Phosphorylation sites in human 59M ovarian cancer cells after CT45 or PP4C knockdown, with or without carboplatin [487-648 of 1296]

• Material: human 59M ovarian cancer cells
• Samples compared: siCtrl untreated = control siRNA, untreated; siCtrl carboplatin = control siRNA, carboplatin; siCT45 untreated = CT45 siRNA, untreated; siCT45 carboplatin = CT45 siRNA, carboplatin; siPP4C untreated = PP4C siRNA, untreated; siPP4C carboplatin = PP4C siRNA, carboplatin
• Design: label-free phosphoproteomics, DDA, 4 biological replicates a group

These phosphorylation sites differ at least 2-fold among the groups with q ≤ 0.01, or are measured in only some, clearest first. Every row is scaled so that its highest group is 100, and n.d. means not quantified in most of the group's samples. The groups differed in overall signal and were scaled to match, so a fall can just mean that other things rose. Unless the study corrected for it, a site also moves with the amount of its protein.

| gene | residue | accession | name | siCtrl untreated | siCtrl carboplatin | siCT45 untreated | siCT45 carboplatin | siPP4C untreated | siPP4C carboplatin |
| --- | --- | --- | --- | --- | --- | --- | --- | --- | --- |
| BRCA1 | S1330 | P38398 | Breast cancer type 1 susceptibility protein | 24 | 35 | n.d. | 54 | 45 | 100 |
| BRCA1 | S1524 | P38398 | Breast cancer type 1 susceptibility protein | 36 | 70 | 31 | 58 | 56 | 100 |
| PCDH1 | S973 | Q08174 | Protocadherin-1 | 37 | 34 | 100 | 83 | 77 | 82 |
| TRIM28 | S473 | Q13263 | Transcription intermediary factor 1-beta | 58 | 77 | 35 | 55 | 77 | 100 |
| NRBP1 | S11 | Q9UHY1 | Nuclear receptor-binding protein | 96 | 82 | 100 | 98 | 43 | 45 |
| LSM14A | S183 | Q8ND56 | Protein LSM14 homolog A | 44 | 37 | 100 | 49 | 51 | 53 |
| OPHN1 | S652 | O60890 | Oligophrenin-1 | 85 | 67 | 100 | 56 | 52 | 41 |
| CHAF1B | T433 | Q13112 | Chromatin assembly factor 1 subunit B | 44 | 60 | 48 | 79 | 80 | 100 |
| TOP2A | S1247 | P11388 | DNA topoisomerase 2-alpha | 44 | 58 | 53 | 80 | 75 | 100 |
| SRRM2 | S248 | Q9UQ35 | Serine/arginine repetitive matrix protein 2 | 64 | 48 | 100 | 48 | 54 | 41 |
| SCRIB | S1541 | Q14160 | Protein scribble homolog | 33 | 29 | 92 | 100 | n.d. | 39 |
| PPP1R13B | S710 | Q96KQ4 | Apoptosis-stimulating of p53 protein 1 | 100 | 75 | 52 | 32 | 55 | 46 |
| CGNL1 | S198 and/or S202 | Q0VF96 | Cingulin-like protein 1 | 55 | 44 | 100 | 76 | 41 | 47 |
| CHTF18 | S871 | Q8WVB6 | Chromosome transmission fidelity protein 18 homolog | 25 | 56 | 28 | 59 | 36 | 100 |
| RPS6KB1 | T444 and/or S447 | P23443 | Ribosomal protein S6 kinase beta-1 | 53 | 37 | 100 | 79 | 49 | 55 |
| STRIP2 | S318 | Q9ULQ0 | Striatin-interacting protein 2 | 84 | 76 | 27 | 77 | 78 | 100 |
| EFNB2 | S260 | P52799 | Ephrin-B2 | 100 | 35 | 49 | n.d. | 30 | 23 |
| FOXM1 | S704 | Q08050 | Forkhead box protein M1 | 29 | 61 | n.d. | n.d. | 49 | 100 |
| CEP131 | S105 | Q9UPN4 | Centrosomal protein of 131 kDa | 69 | 85 | 40 | 61 | 76 | 100 |
| SRRM1 | S756 | Q8IYB3 | Serine/arginine repetitive matrix protein 1 | 70 | 100 | 70 | 54 | 45 | 35 |
| PTPRJ | S1009 | Q12913 | Receptor-type tyrosine-protein phosphatase eta | 100 | 80 | 33 | 27 | 51 | 44 |
| TOP2A | S1377 | P11388 | DNA topoisomerase 2-alpha | 43 | 60 | 64 | 58 | 78 | 100 |
| MPRIP | S224 | Q6WCQ1 | Myosin phosphatase Rho-interacting protein | 35 | 37 | 58 | 100 | 38 | 41 |
| CNOT3 | S299 | O75175 | CCR4-NOT transcription complex subunit 3 | 43 | 50 | 34 | 48 | 77 | 100 |
| PLEKHA5 | T868 | Q9HAU0 | Pleckstrin homology domain-containing family A member 5 | 100 | 90 | 70 | 69 | 50 | 41 |
| VAMP4 | S88 and/or S90 | O75379 | Vesicle-associated membrane protein 4 | 54 | 36 | 100 | 67 | 30 | 42 |
| SPAG9 | T217 | O60271 | C-Jun-amino-terminal kinase-interacting protein 4 | 100 | 88 | 82 | 59 | 39 | 48 |
| CANX | S564 | P27824 | Calnexin | 34 | 34 | 100 | 76 | 60 | 52 |
| SLC26A2 | S12 | P50443 | Sulfate transporter | 44 | 36 | 100 | 92 | 34 | 43 |
| RIOK2 | S380 | Q9BVS4 | Serine/threonine-protein kinase RIO2 | 56 | 41 | 100 | 60 | 54 | 47 |
| COPS3 | S410 | Q9UNS2 | COP9 signalosome complex subunit 3 | 77 | 91 | 39 | 100 | 51 | 93 |
| AKAP12 | S787 | Q02952 | A-kinase anchor protein 12 | 55 | 36 | 100 | 68 | 49 | 40 |
| GLCCI1 | S107 | Q86VQ1 | Glucocorticoid-induced transcript 1 protein | 82 | 100 | 74 | n.d. | 34 | 46 |
| MYBBP1A | S11 | Q9BQG0 | Myb-binding protein 1A | 100 | 76 | 46 | 33 | 67 | 60 |
| EIF4G1 | T207 | Q04637 | Eukaryotic translation initiation factor 4 gamma 1 | 34 | 43 | 90 | 100 | n.d. | 44 |
| RBM6 | S891 | P78332 | RNA-binding protein 6 | 83 | 100 | 34 | 55 | 89 | 73 |
| DOCK5 | S1742 | Q9H7D0 | Dedicator of cytokinesis protein 5 | 100 | 76 | 52 | 35 | 65 | 47 |
| HSD17B4 | S318 | P51659 | Peroxisomal multifunctional enzyme type 2 | 100 | 85 | 42 | 41 | 53 | 48 |
| CBX3 | S93 | Q13185 | Chromobox protein homolog 3 | 34 | 29 | 100 | 68 | 51 | 39 |
| PGM2L1 | S175 | Q6PCE3 | Glucose 1,6-bisphosphate synthase | 76 | 100 | 45 | 78 | 36 | 53 |
| CLEC16A | S863 | Q2KHT3 | Protein CLEC16A | 57 | 100 | 28 | n.d. | n.d. | n.d. |
| DDX17 | S676 | Q92841 | Probable ATP-dependent RNA helicase DDX17 | 23 | 52 | n.d. | 46 | 66 | 100 |
| ELL | S317 | P55199 | RNA polymerase II elongation factor ELL | 38 | 51 | 32 | 79 | 88 | 100 |
| EXOC2 | S432 | Q96KP1 | Exocyst complex component 2 | 100 | 93 | 71 | 47 | 62 | 27 |
| MDC1 | S299 | Q14676 | Mediator of DNA damage checkpoint protein 1 | 32 | 36 | 100 | 76 | 66 | 79 |
| OBI1 | S210 | Q5W0B1 | ORC ubiquitin ligase 1 | 71 | 79 | 35 | 38 | 100 | 80 |
| ARHGAP17 | T757 | Q68EM7 | Rho GTPase-activating protein 17 | 53 | 35 | 93 | 100 | 54 | 73 |
| MAP1B | S1785 | P46821 | Microtubule-associated protein 1B | 38 | 32 | 72 | 100 | 54 | 47 |
| CLK1 | S140 | P49759 | Dual specificity protein kinase CLK1 | n.d. | 24 | 34 | 100 | n.d. | 61 |
| RANBP2 | T779 | P49792 | E3 SUMO-protein ligase RanBP2 | 42 | 41 | 64 | 100 | 69 | 81 |
| MAP1S | T638 and/or S640 | Q66K74 | Microtubule-associated protein 1S | 25 | 35 | 36 | 100 | 66 | 63 |
| EPB41L4A | S541 and/or S543 | Q9HCS5 | Band 4.1-like protein 4A | 28 | 26 | 40 | 100 | 39 | n.d. |
| STIM1 | S512 | Q13586 | Stromal interaction molecule 1 | 84 | 100 | 34 | 54 | 74 | 76 |
| MEPCE | T213 | Q7L2J0 | 7SK snRNA methylphosphate capping enzyme | 100 | 94 | 51 | 47 | 76 | 83 |
| HDGFL2 | S634 | Q7Z4V5 | Hepatoma-derived growth factor-related protein 2 | 33 | n.d. | 45 | 94 | 60 | 100 |
| MAP1A | T504 | P78559 | Microtubule-associated protein 1A | 55 | 76 | 29 | 41 | 64 | 100 |
| NEFH | S614 and/or S620 | P12036 | Neurofilament heavy polypeptide | 57 | 51 | 86 | 38 | 100 | 78 |
| NDRG1 | S342 | Q92597 | Protein NDRG1 | 39 | 26 | 100 | 48 | 45 | 27 |
| NEFH | S540 | P12036 | Neurofilament heavy polypeptide | 47 | 39 | 61 | 44 | 87 | 100 |
| SEPTIN9 | T38 | Q9UHD8 | Septin-9 | 51 | 56 | 34 | 46 | 70 | 100 |
| MORC2 | S730 | Q9Y6X9 | ATPase MORC2 | 35 | 43 | 95 | 46 | 62 | 100 |
| SRRM1 | S901 | Q8IYB3 | Serine/arginine repetitive matrix protein 1 | 76 | 40 | 100 | 42 | 52 | 39 |
| SIPA1L1 | S1568 | O43166 | Signal-induced proliferation-associated 1-like protein 1 | 53 | 59 | 32 | 57 | 43 | 100 |
| LRCH1 | S536 | Q9Y2L9 | Leucine-rich repeat and calponin homology domain-containing protein 1 | n.d. | 30 | 100 | n.d. | 74 | n.d. |
| SRRM2 | S250 | Q9UQ35 | Serine/arginine repetitive matrix protein 2 | 61 | 44 | 100 | 52 | 54 | 41 |
| MGME1 | S343 | Q9BQP7 | Mitochondrial genome maintenance exonuclease 1 | 35 | n.d. | 37 | 49 | 68 | 100 |
| UBAP2L | S493 | Q14157 | Ubiquitin-associated protein 2-like | 100 | n.d. | 45 | n.d. | n.d. | n.d. |
| BRCA1 | S423 | P38398 | Breast cancer type 1 susceptibility protein | 43 | 73 | 37 | 66 | 73 | 100 |
| RERE | S675 | Q9P2R6 | Arginine-glutamic acid dipeptide repeats protein | 59 | 32 | 100 | 62 | 59 | 47 |
| NCL | S563 | P19338 | Nucleolin | 82 | 95 | 100 | 26 | 48 | 54 |
| RPS6KB1 | S441 | P23443 | Ribosomal protein S6 kinase beta-1 | 57 | 40 | 100 | 85 | 53 | 59 |
| GRB10 | S104 | Q13322 | Growth factor receptor-bound protein 10 | 65 | 57 | 47 | 33 | 100 | 73 |
| RBM12B | S105 | Q8IXT5 | RNA-binding protein 12B | 81 | 100 | 47 | 38 | 44 | 49 |
| BCL9L | S987 | Q86UU0 | B-cell CLL/lymphoma 9-like protein | 60 | 100 | 79 | n.d. | 29 | 42 |
| TGFB1I1 | S194 | O43294 | Transforming growth factor beta-1-induced transcript 1 protein | 44 | 48 | 77 | 100 | 46 | 50 |
| PPP2R5B | S47 and/or S48 | Q15173 | Serine/threonine-protein phosphatase 2A 56 kDa regulatory subunit beta isoform | 63 | 54 | 100 | 49 | 25 | 44 |
| TOP2B | S1526 | Q02880 | DNA topoisomerase 2-beta | 94 | 52 | 46 | 100 | 31 | 88 |
| LUZP1 | S233 | Q86V48 | Leucine zipper protein 1 | 61 | 52 | 100 | 45 | 66 | 39 |
| RPS6 | S247 | P62753 | Small ribosomal subunit protein eS6 | 58 | 35 | 100 | 72 | 67 | 45 |
| SCARF2 | S687 | Q96GP6 | Scavenger receptor class F member 2 | 41 | 46 | 70 | 100 | 52 | 57 |
| MAP1B | S1376 | P46821 | Microtubule-associated protein 1B | 46 | 44 | 100 | 100 | 57 | 52 |
| TOX2 | S211 | Q96NM4 | TOX high mobility group box family member 2 | n.d. | n.d. | 33 | 100 | 50 | 32 |
| COBLL1 | T260 | Q53SF7 | Cordon-bleu protein-like 1 | 42 | 50 | 74 | 65 | 91 | 100 |
| EDC3 | S131 | Q96F86 | Enhancer of mRNA-decapping protein 3 | 89 | 97 | 36 | 100 | 94 | 100 |
| MYBBP1A | S775 | Q9BQG0 | Myb-binding protein 1A | 76 | 100 | 32 | n.d. | 61 | 69 |
| MAP1B | S1248 | P46821 | Microtubule-associated protein 1B | 77 | 41 | 82 | 100 | 61 | 94 |
| SRRM2 | T2069 | Q9UQ35 | Serine/arginine repetitive matrix protein 2 | 29 | 39 | 52 | 100 | 40 | 48 |
| BLTP3A | S1103 | Q6BDS2 | Bridge-like lipid transfer protein family member 3A | 32 | 52 | 100 | 91 | 62 | 79 |
| SRRM2 | S1982 | Q9UQ35 | Serine/arginine repetitive matrix protein 2 | 27 | 45 | 100 | n.d. | 79 | 67 |
| CHD1 | S1098 | O14646 | Chromodomain-helicase-DNA-binding protein 1 | 75 | 100 | 42 | 44 | 34 | 44 |
| TNIK | S548 | Q9UKE5 | TRAF2 and NCK-interacting protein kinase | 72 | 100 | 30 | n.d. | 56 | 85 |
| TRPT1 | S240 | Q86TN4 | tRNA 2'-phosphotransferase 1 | 44 | 100 | 33 | 70 | 48 | 76 |
| TBC1D4 | S757 | O60343 | TBC1 domain family member 4 | n.d. | 100 | 23 | n.d. | n.d. | n.d. |
| ARHGAP17 | T763 | Q68EM7 | Rho GTPase-activating protein 17 | 25 | 32 | 83 | 100 | 49 | 51 |
| HIVEP2 | S169 | P31629 | Transcription factor HIVEP2 | 44 | 100 | 27 | n.d. | 40 | 64 |
| PKN1 | S916 | Q16512 | Serine/threonine-protein kinase N1 | 55 | 27 | 43 | 100 | 74 | 37 |
| SRRM2 | S2071 | Q9UQ35 | Serine/arginine repetitive matrix protein 2 | 29 | 39 | 54 | 100 | 40 | 48 |
| SPAG9 | S265 | O60271 | C-Jun-amino-terminal kinase-interacting protein 4 | 77 | 71 | 91 | 100 | 43 | 59 |
| NCOA5 | S29 and/or S34 | Q9HCD5 | Nuclear receptor coactivator 5 | 43 | 28 | 100 | 55 | 57 | n.d. |
| TOP2B | S1522 and/or S1524 | Q02880 | DNA topoisomerase 2-beta | 94 | 64 | 54 | 100 | 35 | 98 |
| MYO9B | S1992 | Q13459 | Unconventional myosin-IXb | 62 | 66 | 32 | 60 | 100 | 81 |
| SHROOM2 | S1036 | Q13796 | Protein Shroom2 | 49 | 30 | 100 | 87 | 63 | 68 |
| SRRM2 | S2067 | Q9UQ35 | Serine/arginine repetitive matrix protein 2 | 29 | 39 | 54 | 100 | 40 | 48 |
| SRPK2 | S494 and/or S497 | P78362 | SRSF protein kinase 2 | 41 | 41 | 100 | 72 | 82 | 68 |
| NECTIN3 | S469 | Q9NQS3 | Nectin-3 | 53 | 48 | 100 | 83 | 48 | 55 |
| TRIO | S2662 | O75962 | Triple functional domain protein | 93 | 100 | n.d. | 32 | 51 | 44 |
| HIRIP3 | T84 and/or S87 | Q9BW71 | HIRA-interacting protein 3 | 46 | 41 | 45 | 81 | 83 | 100 |
| DHX9 | S321 | Q08211 | ATP-dependent RNA helicase A | n.d. | 60 | n.d. | 30 | 35 | 100 |
| ITPR3 | S934 | Q14573 | Inositol 1,4,5-trisphosphate-gated calcium channel ITPR3 | 89 | 100 | 46 | 43 | 76 | 74 |
| MDC1 | T301 | Q14676 | Mediator of DNA damage checkpoint protein 1 | 32 | 36 | 100 | 76 | 66 | 71 |
| LEMD2 | S499 | Q8NC56 | LEM domain-containing protein 2 | 92 | 100 | 83 | 40 | 69 | 53 |
| EMD | S171 | P50402 | Emerin | 100 | 75 | 39 | 34 | 72 | 47 |
| ZMYM4 | S1071 | Q5VZL5 | Zinc finger MYM-type protein 4 | 39 | 63 | 39 | 64 | 25 | 100 |
| PABPN1 | S95 | Q86U42 | Polyadenylate-binding protein 2 | 56 | 83 | 28 | 82 | 46 | 100 |
| SQSTM1 | S272 | Q13501 | Sequestosome-1 | 70 | 62 | 100 | 98 | 61 | 46 |
| LUZP1 | S690 | Q86V48 | Leucine zipper protein 1 | 30 | 34 | 100 | 57 | 52 | 59 |
| ROCK1 | S1336 | Q13464 | Rho-associated protein kinase 1 | 37 | 33 | 100 | n.d. | 77 | n.d. |
| ZNF326 | S478 | Q5BKZ1 | DBIRD complex subunit ZNF326 | n.d. | 69 | 33 | 52 | n.d. | 100 |
| ASAP2 | S701 | O43150 | Arf-GAP with SH3 domain, ANK repeat and PH domain-containing protein 2 | 59 | 100 | 41 | 42 | 44 | 37 |
| KRT8 | S15 | P05787 | Keratin, type II cytoskeletal 8 | 100 | 27 | 62 | n.d. | n.d. | n.d. |
| BCL2L13 | S375 | Q9BXK5 | Bcl-2-like protein 13 | 100 | 97 | 57 | 44 | 63 | 73 |
| DOCK7 | S898 | Q96N67 | Dedicator of cytokinesis protein 7 | 31 | n.d. | 100 | 84 | 39 | 66 |
| PARD3 | S973 | Q8TEW0 | Partitioning defective 3 homolog | 96 | 73 | 49 | 31 | 100 | 72 |
| ARL2BP | S157 | Q9Y2Y0 | ADP-ribosylation factor-like protein 2-binding protein | n.d. | 67 | 27 | 36 | 43 | 100 |
| ZDHHC5 | S296 | Q9C0B5 | Palmitoyltransferase ZDHHC5 | 44 | 55 | 37 | 41 | 87 | 100 |
| HNRNPLL | S61 | Q8WVV9 | Heterogeneous nuclear ribonucleoprotein L-like | 24 | 64 | n.d. | 48 | 49 | 100 |
| BRCA1 | S425 | P38398 | Breast cancer type 1 susceptibility protein | 43 | 65 | 37 | 66 | 73 | 100 |
| MARK2 | S571 | Q7KZI7 | Serine/threonine-protein kinase MARK2 | 100 | 76 | 54 | 37 | 95 | 56 |
| SPP1 | S263 | P10451 | Osteopontin | n.d. | 29 | 100 | 38 | n.d. | n.d. |
| NKTR | S470 | P30414 | NK-tumor recognition protein | 28 | 40 | 100 | n.d. | 61 | 66 |
| PEX19 | S147 | P40855 | Peroxisomal biogenesis factor 19 | 77 | 100 | 39 | 62 | 79 | 76 |
| TMCC1 | S382 | O94876 | Transmembrane and coiled-coil domains protein 1 | 39 | 100 | 34 | 44 | 29 | 32 |
| SRRM1 | S713 and/or S715 | Q8IYB3 | Serine/arginine repetitive matrix protein 1 | 35 | 49 | 82 | 100 | 62 | 58 |
| TRIP12 | S1030 | Q14669 | E3 ubiquitin-protein ligase TRIP12 | 100 | 83 | 87 | 50 | 68 | 41 |
| SPAG9 | S251 | O60271 | C-Jun-amino-terminal kinase-interacting protein 4 | 100 | 72 | 68 | 59 | 44 | 39 |
| ZNF185 | T513 | O15231 | Zinc finger protein 185 | 24 | 53 | 84 | 100 | 82 | 73 |
| CARMIL1 | S968 | Q5VZK9 | F-actin-uncapping protein LRRC16A | 100 | 86 | 85 | 54 | 59 | 40 |
| ARAP3 | S1473 and/or S1474 | Q8WWN8 | Arf-GAP with Rho-GAP domain, ANK repeat and PH domain-containing protein 3 | 100 | 81 | 53 | 37 | 59 | 58 |
| CENPF | S1722 | P49454 | Centromere protein F | n.d. | 47 | 42 | 100 | 65 | 97 |
| EIF4G1 | S1209 | Q04637 | Eukaryotic translation initiation factor 4 gamma 1 | 91 | 100 | 39 | 27 | 61 | 51 |
| SKIC2 | S256 | Q15477 | Superkiller complex protein 2 | 97 | 88 | 100 | 56 | 33 | 53 |
| SIPA1L1 | S1565 | O43166 | Signal-induced proliferation-associated 1-like protein 1 | 45 | 59 | 35 | 41 | 34 | 100 |
| CCDC86 | S128 | Q9H6F5 | Coiled-coil domain-containing protein 86 | 31 | 64 | n.d. | 50 | 48 | 100 |
| SYNPO | S232 | Q8N3V7 | Synaptopodin | 34 | 39 | 32 | 100 | 63 | 54 |
| DNAJB4 | S148 | Q9UDY4 | DnaJ homolog subfamily B member 4 | 100 | n.d. | 57 | 30 | 65 | n.d. |
| ARHGAP17 | S674 | Q68EM7 | Rho GTPase-activating protein 17 | n.d. | 33 | 58 | 100 | 43 | n.d. |
| KLC2 | S582 | Q9H0B6 | Kinesin light chain 2 | 100 | 99 | 67 | 44 | 59 | 50 |
| NRBP1 | T433 | Q9UHY1 | Nuclear receptor-binding protein | 100 | 85 | 89 | 60 | 51 | 32 |
| MARCKSL1 | S104 | P49006 | MARCKS-related protein | 66 | 100 | 29 | 25 | 66 | 92 |
| PPP4R3A | S771 | Q6IN85 | Serine/threonine-protein phosphatase 4 regulatory subunit 3A | 69 | 100 | 70 | 73 | 26 | 35 |
| SQSTM1 | S275 | Q13501 | Sequestosome-1 | 31 | 50 | 78 | 100 | 26 | 43 |
| NAP1L4 | S7 | Q99733 | Nucleosome assembly protein 1-like 4 | 100 | 75 | 74 | 36 | 61 | 70 |
| ZC3H13 | S831 and/or S833 and/or S837 | Q5T200 | Zinc finger CCCH domain-containing protein 13 | 47 | 41 | 100 | 88 | 62 | 53 |
| PDLIM4 | S112 | P50479 | PDZ and LIM domain protein 4 | 94 | 100 | 69 | 39 | 77 | 58 |
| AKAP12 | S248 | Q02952 | A-kinase anchor protein 12 | 39 | 61 | 29 | 63 | 100 | 91 |
| MACF1 | S77 | O94854-2 | Microtubule-actin cross-linking factor 1, isoforms 6/7 | 81 | 73 | 28 | n.d. | 72 | 100 |
| SGPP1 | S112 | Q9BX95 | Sphingosine-1-phosphate phosphatase 1 | 100 | 49 | 72 | 38 | 49 | 42 |
| CHD1 | S1096 | O14646 | Chromodomain-helicase-DNA-binding protein 1 | 75 | 100 | 42 | 40 | 34 | 44 |
| NIBAN1 | S926 | Q9BZQ8 | Protein Niban 1 | 90 | 100 | 41 | 62 | 51 | 68 |
| AMOTL2 | S606 | Q9Y2J4 | Angiomotin-like protein 2 | 77 | 47 | 100 | 45 | 57 | 40 |
| MAP1A | S1818 | P78559 | Microtubule-associated protein 1A | 42 | 52 | 43 | 60 | 77 | 100 |
| HUWE1 | S1395 | Q7Z6Z7 | E3 ubiquitin-protein ligase HUWE1 | 47 | 42 | 46 | 100 | 84 | 65 |